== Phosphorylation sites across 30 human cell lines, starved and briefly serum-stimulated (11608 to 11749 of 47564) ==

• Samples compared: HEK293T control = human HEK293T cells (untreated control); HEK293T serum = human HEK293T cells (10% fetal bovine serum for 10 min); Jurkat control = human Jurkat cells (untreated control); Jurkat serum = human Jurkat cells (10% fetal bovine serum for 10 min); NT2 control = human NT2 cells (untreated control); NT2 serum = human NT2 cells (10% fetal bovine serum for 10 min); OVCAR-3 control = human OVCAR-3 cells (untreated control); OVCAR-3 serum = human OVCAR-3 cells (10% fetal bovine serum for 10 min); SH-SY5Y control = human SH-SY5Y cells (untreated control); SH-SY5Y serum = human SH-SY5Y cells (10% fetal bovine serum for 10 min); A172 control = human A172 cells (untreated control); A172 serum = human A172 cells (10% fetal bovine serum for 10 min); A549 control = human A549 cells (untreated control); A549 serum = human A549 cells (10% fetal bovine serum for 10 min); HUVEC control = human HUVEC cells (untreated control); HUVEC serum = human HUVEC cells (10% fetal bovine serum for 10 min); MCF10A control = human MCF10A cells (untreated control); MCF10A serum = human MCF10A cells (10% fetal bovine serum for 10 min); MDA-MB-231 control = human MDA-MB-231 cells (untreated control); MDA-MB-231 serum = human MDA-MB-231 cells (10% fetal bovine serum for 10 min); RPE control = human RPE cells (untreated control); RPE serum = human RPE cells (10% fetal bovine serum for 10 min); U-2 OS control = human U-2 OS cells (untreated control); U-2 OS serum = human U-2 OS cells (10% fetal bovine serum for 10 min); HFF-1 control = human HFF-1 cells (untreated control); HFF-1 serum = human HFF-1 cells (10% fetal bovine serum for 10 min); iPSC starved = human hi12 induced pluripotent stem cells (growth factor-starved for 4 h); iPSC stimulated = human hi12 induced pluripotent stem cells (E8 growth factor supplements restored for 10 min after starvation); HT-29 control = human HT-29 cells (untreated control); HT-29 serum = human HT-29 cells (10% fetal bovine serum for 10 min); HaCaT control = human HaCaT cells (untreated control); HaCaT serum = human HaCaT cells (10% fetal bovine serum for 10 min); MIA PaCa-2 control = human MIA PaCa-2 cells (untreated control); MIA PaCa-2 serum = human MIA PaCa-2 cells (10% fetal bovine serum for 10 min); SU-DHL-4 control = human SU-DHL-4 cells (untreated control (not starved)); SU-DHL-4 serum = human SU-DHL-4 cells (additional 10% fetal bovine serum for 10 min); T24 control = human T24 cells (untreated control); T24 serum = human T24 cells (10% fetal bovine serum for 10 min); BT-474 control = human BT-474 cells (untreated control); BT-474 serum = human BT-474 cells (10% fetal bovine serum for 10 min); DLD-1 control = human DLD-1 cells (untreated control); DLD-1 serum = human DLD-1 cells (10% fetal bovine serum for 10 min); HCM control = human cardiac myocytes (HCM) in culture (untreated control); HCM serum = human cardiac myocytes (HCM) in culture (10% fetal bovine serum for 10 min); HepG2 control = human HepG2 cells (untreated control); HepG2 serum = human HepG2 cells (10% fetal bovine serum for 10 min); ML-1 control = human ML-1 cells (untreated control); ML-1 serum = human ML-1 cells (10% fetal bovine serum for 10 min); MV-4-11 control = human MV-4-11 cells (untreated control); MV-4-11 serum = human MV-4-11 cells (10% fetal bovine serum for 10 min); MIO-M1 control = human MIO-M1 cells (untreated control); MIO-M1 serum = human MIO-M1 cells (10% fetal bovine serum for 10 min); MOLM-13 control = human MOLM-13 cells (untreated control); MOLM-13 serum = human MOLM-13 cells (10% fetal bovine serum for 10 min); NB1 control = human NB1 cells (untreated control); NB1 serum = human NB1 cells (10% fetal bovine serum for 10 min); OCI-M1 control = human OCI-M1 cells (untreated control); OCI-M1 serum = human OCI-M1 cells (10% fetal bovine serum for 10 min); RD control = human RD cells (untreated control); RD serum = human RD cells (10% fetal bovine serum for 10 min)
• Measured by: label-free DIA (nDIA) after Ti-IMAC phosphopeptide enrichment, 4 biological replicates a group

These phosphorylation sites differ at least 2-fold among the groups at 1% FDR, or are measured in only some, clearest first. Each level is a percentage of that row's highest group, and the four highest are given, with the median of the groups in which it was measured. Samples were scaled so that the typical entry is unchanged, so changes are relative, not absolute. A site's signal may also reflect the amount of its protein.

• BCAR1 S139 – Breast cancer anti-estrogen resistance protein 1 [P56945]: T24 control (100), iPSC stimulated (81), T24 serum (75), MIO-M1 serum (73), median of 54 (22)
• RPAP1 S72 – RNA polymerase II-associated protein 1 [Q9BWH6]: iPSC starved (100), iPSC stimulated (99), Jurkat control (82), Jurkat serum (80), median of 60 (29)
• NCOA5 T274 – Nuclear receptor coactivator 5 [Q9HCD5]: RD control (100), Jurkat serum (87), SU-DHL-4 control (83), RD serum (82), median of 60 (14)
• BCL9L S1017 – B-cell CLL/lymphoma 9-like protein [Q86UU0]: HFF-1 serum (100), HFF-1 control (85), RPE serum (66), RPE control (66), median of 58 (30)
• PRKDC S841 – DNA-dependent protein kinase catalytic subunit [P78527]: OCI-M1 control (100), OCI-M1 serum (95), HepG2 control (53), MCF10A serum (44), median of 42 (12)
• STRAP S219 – Serine-threonine kinase receptor-associated protein [Q9Y3F4]: NT2 control (100), NT2 serum (82), MIO-M1 control (72), MIO-M1 serum (52), median of 54 (14)
• RBL2 S662 – Retinoblastoma-like protein 2 [Q08999]: MV-4-11 serum (100), MV-4-11 control (92), HT-29 control (88), MIA PaCa-2 serum (88), median of 60 (38)
• TRAF3 T29 – TNF receptor-associated factor 3 [Q13114]: OVCAR-3 control (100), OVCAR-3 serum (71), NB1 control (45), RPE control (38), median of 26 (8)
• WWC1 T929 – Protein KIBRA [Q8IX03]: A549 serum (100), DLD-1 control (95), DLD-1 serum (91), A549 control (88), median of 46 (19)
• CEP131 T137 – Centrosomal protein of 131 kDa [Q9UPN4]: RD serum (100), RD control (95), HCM control (83), HepG2 control (81), median of 54 (25)
• KDM2A S718 – Lysine-specific demethylase 2A [Q9Y2K7]: Jurkat serum (100), Jurkat control (57), U-2 OS serum (48), HaCaT control (40), median of 60 (11)
• FZR1 S138 – Fizzy-related protein homolog [Q9UM11]: Jurkat control (100), MOLM-13 serum (100), MDA-MB-231 serum (95), HaCaT serum (94), median of 54 (47)
• SNRPD2 S105 – Small nuclear ribonucleoprotein Sm D2 [P62316]: MIO-M1 serum (100), HCM control (95), ML-1 control (92), ML-1 serum (74), median of 60 (16)
• ANKRD50 S1140 – Ankyrin repeat domain-containing protein 50 [Q9ULJ7]: HUVEC control (100), HUVEC serum (44), T24 control (27), T24 serum (25), median of 20 (12)
• PGAM1 S118 – Phosphoglycerate mutase 1 [P18669]: SU-DHL-4 serum (100), SU-DHL-4 control (84), iPSC stimulated (69), RPE control (69), median of 60 (23)
• DNMT1 S143 – DNA (cytosine-5)-methyltransferase 1 [P26358]: T24 serum (100), SU-DHL-4 serum (56), MV-4-11 control (54), OCI-M1 serum (50), median of 58 (11)
• RPS6KC1 S209 – Ribosomal protein S6 kinase delta-1 [Q96S38]: A172 control (100), HFF-1 control (99), NT2 serum (83), MIA PaCa-2 serum (83), median of 54 (28)
• NCAPD3 S1329 – Condensin-2 complex subunit D3 [P42695]: HaCaT control (100), HEK293T control (98), HEK293T serum (91), MOLM-13 serum (84), median of 38 (25)
• ACSL4 T78 – Long-chain-fatty-acid--CoA ligase 4 [O60488]: HepG2 serum (100), HepG2 control (82), OCI-M1 control (63), OCI-M1 serum (53), median of 12 (44)
• SARNP S165 – SAP domain-containing ribonucleoprotein [P82979]: HFF-1 control (100), HFF-1 serum (77), A172 serum (32), SU-DHL-4 control (31), median of 28 (10)
• KIFC1 S6 – Kinesin-like protein KIFC1 [Q9BW19]: T24 control (100), Jurkat serum (72), Jurkat control (71), OVCAR-3 control (64), median of 60 (43)
• RASSF8 T131 – Ras association domain-containing protein 8 [Q8NHQ8]: HCM serum (100), ML-1 serum (55), HFF-1 serum (55), HCM control (55), median of 46 (14)
• CNNM3 S467 – Metal transporter CNNM3 [Q8NE01]: ML-1 serum (100), MV-4-11 serum (84), OVCAR-3 control (66), MV-4-11 control (53), median of 38 (10)
• TUBB T285 – Tubulin beta chain [P07437]: SU-DHL-4 serum (100), SU-DHL-4 control (93), MOLM-13 control (46), OCI-M1 control (39), median of 20 (4)
• RACGAP1 S214 – Rac GTPase-activating protein 1 [Q9H0H5]: HaCaT serum (100), T24 control (99), T24 serum (92), HaCaT control (89), median of 60 (29)
• DIDO1 S650 – Death-inducer obliterator 1 [Q9BTC0]: MV-4-11 serum (100), BT-474 serum (71), MV-4-11 control (68), BT-474 control (67), median of 56 (17)
• TTC28 S47 – Tetratricopeptide repeat protein 28 [Q96AY4]: MIA PaCa-2 serum (100), MIA PaCa-2 control (95), T24 serum (74), T24 control (54), median of 32 (14)
• ARHGEF11 T672 – Rho guanine nucleotide exchange factor 11 [O15085]: HFF-1 control (100), NB1 control (80), NB1 serum (79), SH-SY5Y control (62), median of 54 (17)
• EIF4EBP1 S112 – Eukaryotic translation initiation factor 4E-binding protein 1 [Q13541]: SH-SY5Y serum (100), iPSC stimulated (82), iPSC starved (64), RD serum (62), median of 58 (15)
• RIF1 S2348 – Telomere-associated protein RIF1 [Q5UIP0]: iPSC stimulated (100), iPSC starved (98), NT2 serum (68), NT2 control (65), median of 58 (27)
• FASN S1594 – Fatty acid synthase [P49327]: NT2 serum (100), OVCAR-3 serum (97), MCF10A serum (71), OVCAR-3 control (65), median of 48 (11)
• RIPOR1 S401 – Rho family-interacting cell polarization regulator 1 [Q6ZS17]: HFF-1 control (100), MIO-M1 control (100), RPE control (97), OVCAR-3 control (89), median of 60 (21)
• TAF6 S626 – Transcription initiation factor TFIID subunit 6 [P49848]: SU-DHL-4 control (100), SU-DHL-4 serum (91), HT-29 control (27), SH-SY5Y control (25), median of 20 (7)
• C16orf74 T44 – Uncharacterized protein C16orf74 [Q96GX8]: MCF10A control (100), MCF10A serum (98), HT-29 control (61), HaCaT control (52), median of 50 (12)
• PSMD4 S266 – 26S proteasome non-ATPase regulatory subunit 4 [P55036]: A549 serum (100), HFF-1 control (93), A549 control (92), RPE serum (86), median of 48 (46)
• ARID4B T133 – AT-rich interactive domain-containing protein 4B [Q4LE39]: OCI-M1 serum (100), OCI-M1 control (100), BT-474 control (87), BT-474 serum (61), median of 50 (14)
• LZTS1 Y191 – Leucine zipper putative tumor suppressor 1 [Q9Y250]: RD control (100), NB1 control (71), NB1 serum (57), MIO-M1 control (55), median of 26 (25)
• PKP3 S283 – Plakophilin-3 [Q9Y446]: HaCaT control (100), HaCaT serum (45), DLD-1 control (37), DLD-1 serum (36), median of 28 (12)
• FGD1 T711 – FYVE, RhoGEF and PH domain-containing protein 1 [P98174]: MDA-MB-231 serum (100), MDA-MB-231 control (93), HCM control (85), RPE control (72), median of 46 (34)
• MPRIP S993 – Myosin phosphatase Rho-interacting protein [Q6WCQ1]: HFF-1 control (100), HFF-1 serum (72), RPE control (61), A549 control (51), median of 60 (19)
• BORCS6 T196 – BLOC-1-related complex subunit 6 [Q96GS4]: MIO-M1 serum (100), RPE serum (82), HFF-1 control (76), ML-1 serum (74), median of 60 (19)
• MAP1B S1421 – Microtubule-associated protein 1B [P46821]: HFF-1 control (100), MIO-M1 control (80), A549 control (70), RPE control (64), median of 32 (28)
• LRP4 S1887 – Low-density lipoprotein receptor-related protein 4 [O75096]: NT2 control (100), NT2 serum (82), ML-1 control (76), ML-1 serum (69), median of 48 (9)
• GATA4 S417 – Transcription factor GATA-4 [P43694]: HepG2 serum (100), HepG2 control (98), SH-SY5Y control (95), NB1 serum (93), median of 22 (11)
• PCNX3 S171 – Pecanex-like protein 3 [Q9H6A9]: OVCAR-3 control (100), OVCAR-3 serum (58), RPE control (56), HUVEC control (43), median of 54 (14)
• PPP1R3G S84 – Protein phosphatase 1 regulatory subunit 3G [B7ZBB8]: HFF-1 serum (100), MOLM-13 control (83), MIO-M1 control (80), HCM serum (78), median of 18 (13)
• ALMS1 S1635 – Centrosome-associated protein ALMS1 [Q8TCU4]: iPSC starved (100), MDA-MB-231 control (86), Jurkat control (81), iPSC stimulated (79), median of 38 (26)
• RB1 S608 – Retinoblastoma-associated protein [P06400]: Jurkat serum (100), Jurkat control (83), MDA-MB-231 serum (49), MOLM-13 control (48), median of 56 (8)
• TP53BP1 S809 – TP53-binding protein 1 [Q12888]: HaCaT serum (100), HaCaT control (94), T24 serum (62), SH-SY5Y control (57), median of 22 (34)
• MYO9A S2294 – Unconventional myosin-IXa [B2RTY4]: HFF-1 serum (100), HCM serum (82), ML-1 serum (57), T24 serum (53), median of 60 (12)
• TRIT1 S431 – tRNA dimethylallyltransferase [Q9H3H1]: OVCAR-3 serum (100), MCF10A serum (59), U-2 OS serum (41), RD serum (38), median of 32 (8)
• ZNF318 S1896 – Zinc finger protein 318 [Q5VUA4]: SU-DHL-4 control (100), SU-DHL-4 serum (75), iPSC starved (72), HEK293T control (65), median of 60 (24)
• MED13 S481 – Mediator of RNA polymerase II transcription subunit 13 [Q9UHV7]: ML-1 serum (100), DLD-1 serum (82), ML-1 control (78), U-2 OS serum (67), median of 54 (10)
• PHLDB2 T574 – Pleckstrin homology-like domain family B member 2 [Q86SQ0]: RD control (100), RD serum (86), MIO-M1 control (76), A172 control (70), median of 46 (19)
• MKI67 T2231 – Proliferation marker protein Ki-67 [P46013]: OVCAR-3 control (100), DLD-1 control (93), T24 control (84), OVCAR-3 serum (79), median of 54 (28)
• TCEA1 S81 – Transcription elongation factor A protein 1 [P23193]: HCM serum (100), HepG2 serum (64), OCI-M1 serum (54), HT-29 serum (43), median of 34 (17)
• GCLC S5 – Glutamate--cysteine ligase catalytic subunit [P48506]: HaCaT control (100), U-2 OS serum (88), A549 control (87), HaCaT serum (80), median of 46 (15)
• SPAST T303 – Spastin [Q9UBP0]: HUVEC control (100), HUVEC serum (72), A549 control (70), HFF-1 control (66), median of 46 (24)
• PIKFYVE S329 – 1-phosphatidylinositol 3-phosphate 5-kinase [Q9Y2I7]: Jurkat control (100), Jurkat serum (98), A172 serum (61), A172 control (58), median of 60 (22)
• WARS1 S351 – Tryptophan--tRNA ligase, cytoplasmic [P23381]: MIA PaCa-2 serum (100), MIA PaCa-2 control (82), ML-1 serum (36), ML-1 control (31), median of 36 (7)
• ORC1 T337 – Origin recognition complex subunit 1 [Q13415]: OCI-M1 control (100), OCI-M1 serum (97), iPSC starved (70), iPSC stimulated (70), median of 30 (14)
• H1-5 S44 – Histone H1.5 [P16401]: SU-DHL-4 control (100), Jurkat control (96), SU-DHL-4 serum (73), Jurkat serum (52), median of 22 (3)
• LARP4B S424 – La-related protein 4B [Q92615]: MIA PaCa-2 serum (100), MIA PaCa-2 control (86), A549 serum (69), MCF10A serum (52), median of 58 (13)
• PLIN3 S31 – Perilipin-3 [O60664]: HFF-1 serum (100), MIO-M1 serum (98), HCM serum (95), HCM control (93), median of 52 (10)
• NBN T497 – Nibrin [O60934]: MV-4-11 serum (100), MIO-M1 serum (81), MV-4-11 control (78), ML-1 serum (61), median of 44 (8)
• ZNF503 S228 – Zinc finger protein 503 [Q96F45]: HEK293T serum (100), HEK293T control (98), ML-1 control (58), RPE control (55), median of 32 (23)
• CDC37L1 S88 – Hsp90 co-chaperone Cdc37-like 1 [Q7L3B6]: HCM serum (100), HCM control (99), OCI-M1 serum (62), OCI-M1 control (60), median of 36 (7)
• CDCA8 S219 – Borealin [Q53HL2]: Jurkat control (100), iPSC stimulated (92), iPSC starved (88), T24 control (88), median of 60 (52)
• FLNA S2414 – Filamin-A [P21333]: MIO-M1 control (100), MIO-M1 serum (82), HUVEC serum (66), A172 control (61), median of 34 (7)
• NHS S739 – Actin remodeling regulator NHS [Q6T4R5]: A549 serum (100), A549 control (99), HEK293T control (86), T24 control (76), median of 36 (20)
• SETX S642 – Probable helicase senataxin [Q7Z333]: BT-474 serum (100), ML-1 serum (65), U-2 OS serum (63), DLD-1 serum (62), median of 60 (22)
• RALBP1 S29 – RalA-binding protein 1 [Q15311]: HT-29 serum (100), HT-29 control (93), SU-DHL-4 control (68), HaCaT control (64), median of 60 (5)
• KDM1B S13 – Lysine-specific histone demethylase 2 [Q8NB78]: HCM serum (100), HCM control (76), HT-29 control (65), HT-29 serum (60), median of 58 (14)
• FERMT1 S170 – Fermitin family homolog 1 [Q9BQL6]: HaCaT control (100), iPSC stimulated (45), iPSC starved (42), A549 serum (38), median of 16 (17)
• PDLIM4 S11 – PDZ and LIM domain protein 4 [P50479]: HUVEC control (100), ML-1 control (96), ML-1 serum (95), HUVEC serum (92), median of 36 (20)
• SMC1A S360 – Structural maintenance of chromosomes protein 1A [Q14683]: RD serum (100), RD control (89), NT2 serum (77), SU-DHL-4 serum (75), median of 60 (29)
• LRP2 S4616 – Low-density lipoprotein receptor-related protein 2 [P98164]: OVCAR-3 control (100), OVCAR-3 serum (80), BT-474 control (51), BT-474 serum (44), median of 10 (7)
• CLASP2 S585 – CLIP-associating protein 2 [O75122]: NB1 control (100), NB1 serum (68), SH-SY5Y control (53), RD control (45), median of 60 (17)
• PHLDB1 S334 – Pleckstrin homology-like domain family B member 1 [Q86UU1]: T24 control (100), MIO-M1 control (99), U-2 OS control (95), U-2 OS serum (71), median of 50 (26)
• RHBDF1 T180 – Inactive rhomboid protein 1 [Q96CC6]: HCM control (100), ML-1 serum (76), HCM serum (72), HT-29 serum (61), median of 34 (14)
• MTX3 S249 – Metaxin-3 [Q5HYI7]: OVCAR-3 control (100), NB1 serum (85), NB1 control (84), HepG2 control (77), median of 56 (15)
• PBX4 S10 – Pre-B-cell leukemia transcription factor 4 [Q9BYU1]: SU-DHL-4 serum (100), SU-DHL-4 control (92), SH-SY5Y serum (78), HepG2 control (76), median of 20 (30)
• SCAF11 S1170 – Protein SCAF11 [Q99590]: OCI-M1 control (100), OCI-M1 serum (100), NT2 control (69), MOLM-13 serum (64), median of 52 (7)
• MICALL1 S486 – MICAL-like protein 1 [Q8N3F8]: HFF-1 control (100), HaCaT control (85), T24 control (57), A172 control (53), median of 60 (14)
• BICD2 S615 – Protein bicaudal D homolog 2 [Q8TD16]: HCM serum (100), HUVEC serum (86), HaCaT serum (80), MCF10A serum (75), median of 52 (10)
• SRP72 S443 – Signal recognition particle subunit SRP72 [O76094]: MOLM-13 serum (100), MOLM-13 control (71), MV-4-11 serum (54), OCI-M1 serum (40), median of 22 (7)
• NBEA S1529 – Neurobeachin [Q8NFP9]: NB1 control (100), NB1 serum (98), SH-SY5Y control (80), A549 control (80), median of 46 (10)
• MKI67 T1747 – Proliferation marker protein Ki-67 [P46013]: HaCaT control (100), HaCaT serum (83), NB1 control (80), DLD-1 control (75), median of 54 (18)
• ECT2 S406 – Protein ECT2 [Q9H8V3]: MDA-MB-231 serum (100), MIA PaCa-2 serum (97), HaCaT serum (66), DLD-1 serum (57), median of 32 (27)
• C6orf132 T661 – Uncharacterized protein C6orf132 [Q5T0Z8]: BT-474 serum (100), BT-474 control (97), HaCaT control (96), HaCaT serum (76), median of 18 (42)
• TPBG S418 – Trophoblast glycoprotein [Q13641]: MCF10A control (100), HFF-1 control (86), MCF10A serum (80), HFF-1 serum (59), median of 42 (7)
• RPS6KA3 T365 – Ribosomal protein S6 kinase alpha-3 [P51812]: A549 control (100), HepG2 serum (98), A549 serum (97), HT-29 control (93), median of 60 (19)
• MAP1A S1203 – Microtubule-associated protein 1A [P78559]: A172 serum (100), A172 control (85), U-2 OS serum (44), U-2 OS control (36), median of 32 (11)
• CTTNBP2 S1505 – Cortactin-binding protein 2 [Q8WZ74]: OCI-M1 serum (100), OCI-M1 control (85), HEK293T control (63), HEK293T serum (61), median of 24 (11)
• ZNF654 S23 – Zinc finger protein 654 [Q8IZM8]: MOLM-13 serum (100), MOLM-13 control (85), MV-4-11 serum (78), MV-4-11 control (69), median of 42 (25)
• PRDM2 S914 – PR domain zinc finger protein 2 [Q13029]: OCI-M1 control (100), OCI-M1 serum (96), RD serum (84), SU-DHL-4 serum (84), median of 36 (29)
• TOM1 S355 – Target of Myb1 membrane trafficking protein [O60784]: HCM control (100), HCM serum (76), HFF-1 control (74), HFF-1 serum (69), median of 58 (12)
• PREX1 S86 – Phosphatidylinositol 3,4,5-trisphosphate-dependent Rac exchanger 1 protein [Q8TCU6]: MV-4-11 control (100), NB1 serum (98), NB1 control (82), U-2 OS control (65), median of 16 (31)
• CHEK1 S280 – Serine/threonine-protein kinase Chk1 [O14757]: iPSC stimulated (100), DLD-1 serum (92), NT2 control (90), OCI-M1 serum (89), median of 60 (19)
• CDC25B S249 – M-phase inducer phosphatase 2 [P30305]: MCF10A serum (100), T24 serum (99), NB1 serum (95), NB1 control (80), median of 56 (19)
• ANLN S792 – Anillin [Q9NQW6]: U-2 OS control (100), HFF-1 control (88), U-2 OS serum (84), MDA-MB-231 serum (78), median of 60 (16)
• DENND4A S1217 – C-myc promoter-binding protein [Q7Z401]: MOLM-13 serum (100), MV-4-11 serum (90), MCF10A control (76), MCF10A serum (72), median of 48 (19)
• DBF4 T553 – Protein DBF4 homolog A [Q9UBU7]: OCI-M1 serum (100), OCI-M1 control (98), SU-DHL-4 serum (98), SU-DHL-4 control (52), median of 50 (6)
• SYNJ2 S1124 – Synaptojanin-2 [O15056]: RPE control (100), HUVEC control (95), RPE serum (85), HUVEC serum (55), median of 60 (12)
• MED26 S337 – Mediator of RNA polymerase II transcription subunit 26 [O95402]: MOLM-13 control (100), MOLM-13 serum (93), OCI-M1 control (85), OCI-M1 serum (83), median of 58 (16)
• NUDC S298 – Nuclear migration protein nudC [Q9Y266]: HCM control (100), NT2 control (81), HT-29 control (67), MIO-M1 serum (66), median of 58 (15)
• PYCR2 S304 – Pyrroline-5-carboxylate reductase 2 [Q96C36]: HEK293T control (100), HEK293T serum (91), iPSC stimulated (87), iPSC starved (84), median of 58 (25)
• SRRM1 T572 and/or T574 – Serine/arginine repetitive matrix protein 1 [Q8IYB3]: SU-DHL-4 control (100), SU-DHL-4 serum (99), HEK293T control (98), T24 serum (86), median of 60 (7)
• KIF2C S187 – Kinesin-like protein KIF2C [Q99661]: T24 control (100), U-2 OS serum (85), U-2 OS control (79), NT2 control (68), median of 52 (22)
• TRIM56 T418 – E3 ubiquitin-protein ligase TRIM56 [Q9BRZ2]: HaCaT control (100), HT-29 control (87), T24 control (86), HT-29 serum (82), median of 58 (16)
• CLOCK S446 – Circadian locomoter output cycles protein kaput [O15516]: MCF10A control (100), MCF10A serum (63), A172 control (22), DLD-1 control (19), median of 42 (4)
• ARHGAP29 S21 – Rho GTPase-activating protein 29 [Q52LW3]: HUVEC serum (100), HUVEC control (84), MDA-MB-231 control (74), HCM control (67), median of 42 (7)
• ERBIN S557 – Erbin [Q96RT1]: HFF-1 control (100), DLD-1 control (91), DLD-1 serum (68), A172 control (66), median of 32 (12)
• MAP3K20 S362 – Mitogen-activated protein kinase kinase kinase 20 [Q9NYL2]: MCF10A serum (100), MCF10A control (84), MDA-MB-231 control (47), A549 control (46), median of 36 (19)
• OSTM1 S333 – Osteopetrosis-associated transmembrane protein 1 [Q86WC4]: ML-1 control (100), OCI-M1 control (91), MIO-M1 control (84), OCI-M1 serum (75), median of 40 (15)
• ARHGDIA S34 – Rho GDP-dissociation inhibitor 1 [P52565]: HFF-1 serum (100), HFF-1 control (49), HCM serum (46), MIO-M1 serum (40), median of 60 (11)
• ORAI2 S33 – Protein orai-2 [Q96SN7]: SU-DHL-4 serum (100), SU-DHL-4 control (91), ML-1 control (50), HFF-1 serum (43), median of 58 (13)
• KIT S959 – Mast/stem cell growth factor receptor Kit [P10721]: OCI-M1 serum (100), OCI-M1 control (46), DLD-1 serum (23), HFF-1 serum (4), median of 10 (3)
• YBX3 S79 – Y-box-binding protein 3 [P16989]: HUVEC control (100), MCF10A control (81), HUVEC serum (78), A549 control (47), median of 36 (28)
• NFX1 S326 – Transcriptional repressor NF-X1 [Q12986]: NB1 serum (100), NB1 control (90), BT-474 serum (74), BT-474 control (65), median of 60 (21)
• HNRNPH2 S90 – Heterogeneous nuclear ribonucleoprotein H2 [P55795]: HepG2 serum (100), HepG2 control (88), MOLM-13 serum (77), MOLM-13 control (68), median of 28 (11)
• CAVIN1 S88 – Caveolae-associated protein 1 [Q6NZI2]: HFF-1 control (100), HFF-1 serum (76), HaCaT control (28), HaCaT serum (26), median of 20 (6)
• LIMCH1 S523 – LIM and calponin homology domains-containing protein 1 [Q9UPQ0]: NB1 control (100), NB1 serum (99), A549 control (65), A549 serum (62), median of 42 (19)
• MAGI3 S832 – Membrane-associated guanylate kinase, WW and PDZ domain-containing protein 3 [Q5TCQ9]: SH-SY5Y control (100), HEK293T control (98), SH-SY5Y serum (84), HEK293T serum (79), median of 50 (15)
• SLC16A2 T80 – Monocarboxylate transporter 8 [P36021]: HFF-1 control (100), HFF-1 serum (84), HCM serum (58), HCM control (54), median of 32 (8)
• TSNARE1 S96 – t-SNARE domain-containing protein 1 [Q96NA8]: MOLM-13 serum (100), MOLM-13 control (89), MV-4-11 control (48), MV-4-11 serum (43), median of 38 (6)
• ACO2 S559 – Aconitate hydratase, mitochondrial [Q99798]: ML-1 control (100), ML-1 serum (88), OCI-M1 serum (73), SU-DHL-4 serum (65), median of 58 (13)
• EPS15L1 S355 – Epidermal growth factor receptor substrate 15-like 1 [Q9UBC2]: NB1 serum (100), NB1 control (95), HUVEC control (53), RD serum (47), median of 56 (13)
• SOCS6 T76 – Suppressor of cytokine signaling 6 [O14544]: ML-1 control (100), HCM control (98), A549 control (97), MIA PaCa-2 control (95), median of 48 (15)
• GEMIN2 S81 – Gem-associated protein 2 [O14893]: MDA-MB-231 serum (100), ML-1 serum (83), HepG2 control (73), MCF10A control (65), median of 56 (17)
• PTPN22 S325 – Tyrosine-protein phosphatase non-receptor type 22 [Q9Y2R2]: OCI-M1 serum (100), OCI-M1 control (73), Jurkat control (39), Jurkat serum (33), median of 14 (16)
• LSR S581 – Lipolysis-stimulated lipoprotein receptor [Q86X29]: HT-29 serum (100), HT-29 control (94), HaCaT control (65), OVCAR-3 control (63), median of 26 (20)
• POC5 S109 – Centrosomal protein POC5 [Q8NA72]: MIA PaCa-2 serum (100), MIA PaCa-2 control (71), Jurkat control (60), T24 serum (56), median of 42 (7)
• NDC1 T414 – Nucleoporin NDC1 [Q9BTX1]: NT2 control (100), NT2 serum (93), HEK293T serum (88), iPSC starved (84), median of 58 (23)
• IQSEC2 S627 – IQ motif and SEC7 domain-containing protein 2 [Q5JU85]: ML-1 serum (100), OCI-M1 control (61), ML-1 control (47), OCI-M1 serum (39), median of 40 (13)
• CAMSAP2 S673 – Calmodulin-regulated spectrin-associated protein 2 [Q08AD1]: NB1 control (100), NB1 serum (65), A172 control (55), MIO-M1 control (48), median of 50 (15)
• CTNNA1 T42 – Catenin alpha-1 [P35221]: HUVEC serum (100), HUVEC control (84), OVCAR-3 control (31), A172 serum (31), median of 24 (16)
• SCEL S196 – Sciellin [O95171]: HaCaT control (100), HaCaT serum (82), MCF10A control (30), MCF10A serum (22), median of 12 (14)
• PRKCD T141 – Protein kinase C delta type [Q05655]: MCF10A serum (100), MV-4-11 control (93), HFF-1 serum (63), MDA-MB-231 serum (57), median of 40 (7)
• PDZD2 S944 – PDZ domain-containing protein 2 [O15018]: MCF10A serum (100), MCF10A control (80), NB1 serum (56), BT-474 control (45), median of 24 (8)
• SSR1 S268 – Translocon-associated protein subunit alpha [P43307]: HCM control (100), ML-1 control (93), MOLM-13 control (85), MIO-M1 control (78), median of 60 (25)
• EMSY S818 – BRCA2-interacting transcriptional repressor EMSY [Q7Z589]: BT-474 control (100), MV-4-11 serum (62), OCI-M1 serum (53), OVCAR-3 control (45), median of 46 (15)